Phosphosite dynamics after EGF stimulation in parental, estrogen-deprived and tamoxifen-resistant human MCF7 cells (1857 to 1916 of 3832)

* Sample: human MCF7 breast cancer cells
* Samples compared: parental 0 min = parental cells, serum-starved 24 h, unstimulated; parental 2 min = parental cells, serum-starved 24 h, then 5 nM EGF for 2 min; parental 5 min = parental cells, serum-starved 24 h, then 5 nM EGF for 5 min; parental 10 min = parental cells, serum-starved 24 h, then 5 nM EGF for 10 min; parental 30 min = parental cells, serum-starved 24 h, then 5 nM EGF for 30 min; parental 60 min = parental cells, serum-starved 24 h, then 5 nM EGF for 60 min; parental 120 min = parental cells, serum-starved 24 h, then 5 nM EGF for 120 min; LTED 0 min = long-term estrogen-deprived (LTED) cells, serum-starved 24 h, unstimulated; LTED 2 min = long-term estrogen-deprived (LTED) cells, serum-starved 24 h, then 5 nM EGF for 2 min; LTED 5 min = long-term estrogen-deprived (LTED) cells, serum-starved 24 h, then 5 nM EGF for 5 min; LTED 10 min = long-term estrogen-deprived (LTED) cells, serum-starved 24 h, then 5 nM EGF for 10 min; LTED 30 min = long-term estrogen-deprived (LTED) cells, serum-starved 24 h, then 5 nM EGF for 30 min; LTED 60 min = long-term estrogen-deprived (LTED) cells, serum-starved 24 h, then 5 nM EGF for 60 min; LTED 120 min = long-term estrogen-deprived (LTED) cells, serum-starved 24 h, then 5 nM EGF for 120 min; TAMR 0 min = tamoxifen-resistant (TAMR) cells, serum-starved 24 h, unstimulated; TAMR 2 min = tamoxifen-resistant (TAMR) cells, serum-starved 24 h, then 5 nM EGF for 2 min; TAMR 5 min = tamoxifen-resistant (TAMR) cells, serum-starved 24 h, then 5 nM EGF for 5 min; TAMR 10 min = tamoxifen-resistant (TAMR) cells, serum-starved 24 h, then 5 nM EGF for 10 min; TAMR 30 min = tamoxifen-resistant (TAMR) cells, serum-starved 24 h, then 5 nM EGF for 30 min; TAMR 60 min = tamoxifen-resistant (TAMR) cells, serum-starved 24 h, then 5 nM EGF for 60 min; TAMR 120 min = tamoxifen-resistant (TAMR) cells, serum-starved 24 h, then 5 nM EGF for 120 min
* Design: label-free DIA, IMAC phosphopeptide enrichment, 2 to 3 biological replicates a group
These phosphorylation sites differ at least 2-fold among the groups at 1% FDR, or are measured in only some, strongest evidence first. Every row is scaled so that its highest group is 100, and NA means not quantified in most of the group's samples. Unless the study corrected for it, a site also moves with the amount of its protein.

gene,residue,protein_id,parental 0 min,parental 2 min,parental 5 min,parental 10 min,parental 30 min,parental 60 min,parental 120 min,LTED 0 min,LTED 2 min,LTED 5 min,LTED 10 min,LTED 30 min,LTED 60 min,LTED 120 min,TAMR 0 min,TAMR 2 min,TAMR 5 min,TAMR 10 min,TAMR 30 min,TAMR 60 min,TAMR 120 min
ORC1,S199,Q13415,69,87,71,80,76,76,100,68,98,58,86,90,78,93,21,15,24,23,NA,26,20
BLTP2,S2094,Q14667,66,98,100,61,67,62,62,29,29,28,28,30,31,29,46,50,50,44,57,67,47
KDM2A,S731,Q9Y2K7,53,100,68,12,58,75,90,97,87,19,11,14,64,81,58,46,NA,20,18,21,43
RHPN2,S654,Q8IUC4,34,43,46,26,34,37,39,15,8,18,21,20,24,18,78,68,77,90,87,81,100
STX6,S2,O43752,79,64,59,63,55,47,56,29,22,20,11,15,17,19,44,87,100,13,14,9,17
LIMK1,S310,P53667,56,47,63,46,60,54,45,NA,NA,NA,NA,7,5,18,62,NA,NA,8,46,100,58
HNRNPA2B1,S212,P22626,47,44,54,44,53,53,44,72,86,75,88,77,100,99,32,24,31,35,41,43,36
HERC1,S1491,Q15751,15,NA,NA,NA,13,NA,NA,31,22,26,23,25,30,13,NA,84,100,59,49,59,52
ARHGEF2,S163,Q92974,89,100,94,80,100,96,97,40,38,39,36,32,35,41,42,35,35,33,35,36,42
BOD1L1,T658,Q8NFC6,NA,NA,NA,NA,NA,NA,10,NA,12,33,64,NA,NA,NA,NA,84,NA,84,100,NA,31
FUBP3,S296,Q96I24,21,21,12,21,15,14,14,11,20,18,NA,12,11,7,100,72,31,82,39,50,53
TRAFD1,S470,O14545,15,16,15,15,11,12,NA,14,NA,11,9,NA,NA,NA,24,100,67,27,16,11,13
NMT1,S69,P30419,29,35,36,42,43,37,31,32,30,34,51,50,46,39,60,50,58,72,100,82,66
SHROOM3,S835,Q8TF72,NA,NA,NA,NA,NA,NA,NA,NA,NA,12,NA,NA,NA,NA,NA,7,100,33,NA,NA,NA
CAPN1,S93,P07384,40,33,35,40,42,35,38,83,97,73,77,77,75,100,72,85,91,76,94,94,91
MEF2D,S444,Q14814,99,100,95,97,96,99,91,30,36,35,39,34,31,37,58,28,39,45,50,58,58
PGM5,S122,Q15124,41,44,39,37,33,44,42,15,NA,14,14,13,16,10,69,81,98,100,81,78,97
ERC1,S21,Q8IUD2,92,48,50,75,95,100,97,18,50,10,36,14,52,49,36,18,NA,26,42,53,59
CEP170B,S360,Q9Y4F5,27,29,32,21,41,29,40,100,90,96,93,100,78,89,32,42,21,34,27,31,44
ZYX,S344,Q15942,12,11,10,31,17,10,10,33,36,52,58,100,52,38,32,44,43,58,56,64,40
TBC1D22B,S154,Q9NU19,17,11,11,15,15,9,10,22,19,13,14,16,16,8,15,100,67,16,17,15,13
CARMIL1,S1291,Q5VZK9,3,11,51,53,31,NA,14,11,26,100,50,60,47,33,NA,18,29,33,21,17,NA
ARFGEF2,S1514,Q9Y6D5,NA,NA,6,NA,6,8,NA,NA,88,59,83,16,NA,88,100,86,NA,NA,NA,NA,NA
BCAR3,S78,O75815,NA,NA,49,100,100,67,34,NA,23,46,NA,23,NA,NA,NA,32,59,92,66,91,53
AXIN1,S486 and/or S493,O15169,100,81,62,69,80,65,91,28,42,37,38,29,25,34,42,18,NA,23,17,NA,25
GMIP,S234,Q9P107,100,88,83,79,61,69,75,19,20,18,17,19,16,16,33,22,29,29,27,30,33
SYTL2,S460,Q9HCH5,13,23,12,28,9,21,7,47,11,52,100,100,79,32,18,7,61,67,49,37,22
NADK,S64,O95544,42,32,27,33,27,31,NA,20,4,4,7,8,6,5,28,88,100,36,19,36,9
CLIP2,S923,Q9UDT6,83,100,98,100,91,83,94,NA,NA,13,NA,NA,15,NA,NA,NA,NA,NA,NA,NA,12
RPS6KB1,Y259,P23443,10,20,30,77,45,28,42,32,14,36,77,100,51,27,9,10,33,74,82,36,12
BRD8,S621,Q9H0E9,38,26,28,29,23,29,30,42,36,34,NA,34,34,39,100,59,55,71,66,78,86
KIF5C,S935,O60282,4,8,8,24,25,25,4,83,13,84,14,100,14,14,4,3,4,4,5,5,5
SHROOM3,S913,Q8TF72,23,51,95,93,88,47,27,16,20,31,34,32,14,20,20,54,100,76,60,47,43
NCOR2,S2054,Q9Y618,78,88,80,34,100,52,97,23,13,23,9,12,32,25,41,28,31,30,47,50,52
CDC42EP2,S141,O14613,19,22,44,60,50,34,24,NA,NA,56,76,100,90,48,NA,NA,17,NA,26,11,NA
PKP2,S132 and/or S135,Q99959,27,40,29,73,44,36,40,19,NA,NA,12,16,NA,15,100,45,62,48,80,69,97
SLC25A46,S34,Q96AG3,NA,NA,13,NA,NA,NA,NA,NA,NA,18,NA,NA,NA,NA,64,100,98,99,74,62,51
ZNF608,T481,Q9ULD9,97,63,62,100,86,64,81,17,NA,NA,NA,NA,NA,NA,NA,NA,NA,NA,NA,NA,NA
TLE3,S217,Q04726,46,47,45,46,51,48,47,94,86,90,100,93,89,94,26,29,34,35,44,40,43
TBC1D5,S554,Q92609,14,15,15,24,23,17,13,29,23,29,61,100,58,51,18,12,10,27,48,59,7
SVIL,S50,O95425,21,32,36,28,27,26,26,44,63,100,71,61,58,40,41,24,47,44,45,NA,42
USP36,S713,Q9P275,NA,NA,15,41,NA,9,5,6,NA,9,26,13,12,NA,24,56,100,94,65,36,30
ASF1B,T179,Q9NVP2,41,23,46,24,29,42,61,100,75,74,76,81,72,89,12,19,28,30,NA,NA,31
SYAP1,S313,Q96A49,73,69,62,65,65,74,100,77,66,58,55,50,59,94,30,6,12,18,24,25,35
MCF2L,S589,O15068,NA,NA,NA,NA,NA,NA,NA,NA,NA,76,67,7,NA,NA,NA,16,100,66,13,4,NA
LYSMD1,S33,Q96S90,72,90,61,59,81,100,88,9,39,NA,4,NA,NA,11,42,24,NA,5,27,25,29
SLC16A1,S467,P53985,82,92,88,100,84,88,93,23,25,17,24,20,19,20,32,26,31,30,34,28,29
PUM2,S82,Q8TB72,60,76,80,100,93,82,65,41,43,49,56,64,64,49,31,29,37,48,48,41,35
HDAC2,S394,Q92769,100,97,85,81,96,86,87,45,44,36,38,38,41,44,82,78,70,70,72,80,83
MICAL1,S617,Q8TDZ2,NA,NA,NA,NA,NA,NA,NA,NA,27,42,42,74,100,85,NA,5,NA,NA,NA,NA,13
AHNAK,S4960,Q09666,88,89,100,94,68,67,55,47,44,52,50,58,50,36,25,26,37,22,20,18,14
AKAP1,S151,Q92667,15,20,41,60,50,28,19,18,23,38,50,48,47,31,18,36,100,99,73,51,34
TPD52,S171,P55327,6,5,27,51,27,14,9,7,NA,41,50,48,11,NA,29,55,55,100,62,52,15
MYO9B,S1242,Q13459,80,84,78,82,93,99,100,68,67,66,71,81,77,88,42,13,18,38,32,20,NA
HOMER3,S256,Q9NSC5,100,95,73,66,54,81,77,NA,NA,NA,NA,NA,NA,NA,NA,NA,NA,NA,NA,NA,5
GOLGA2,S953,Q08379,24,28,31,22,27,27,24,43,59,42,56,54,62,56,63,83,100,52,84,90,76
PHIP,S674,Q8WWQ0,NA,NA,16,NA,NA,NA,NA,NA,NA,10,61,33,10,8,NA,100,83,83,54,25,NA
RNF19A,S66,Q9NV58,29,25,35,28,25,22,24,57,95,100,83,67,83,93,NA,46,37,28,32,13,26
BCAR1,S428,P56945,48,43,51,49,48,49,49,79,86,91,97,84,100,85,35,40,44,34,43,36,34
LYSMD2,S201,Q8IV50,NA,NA,NA,NA,NA,NA,NA,78,91,91,79,71,70,100,NA,21,16,NA,NA,NA,NA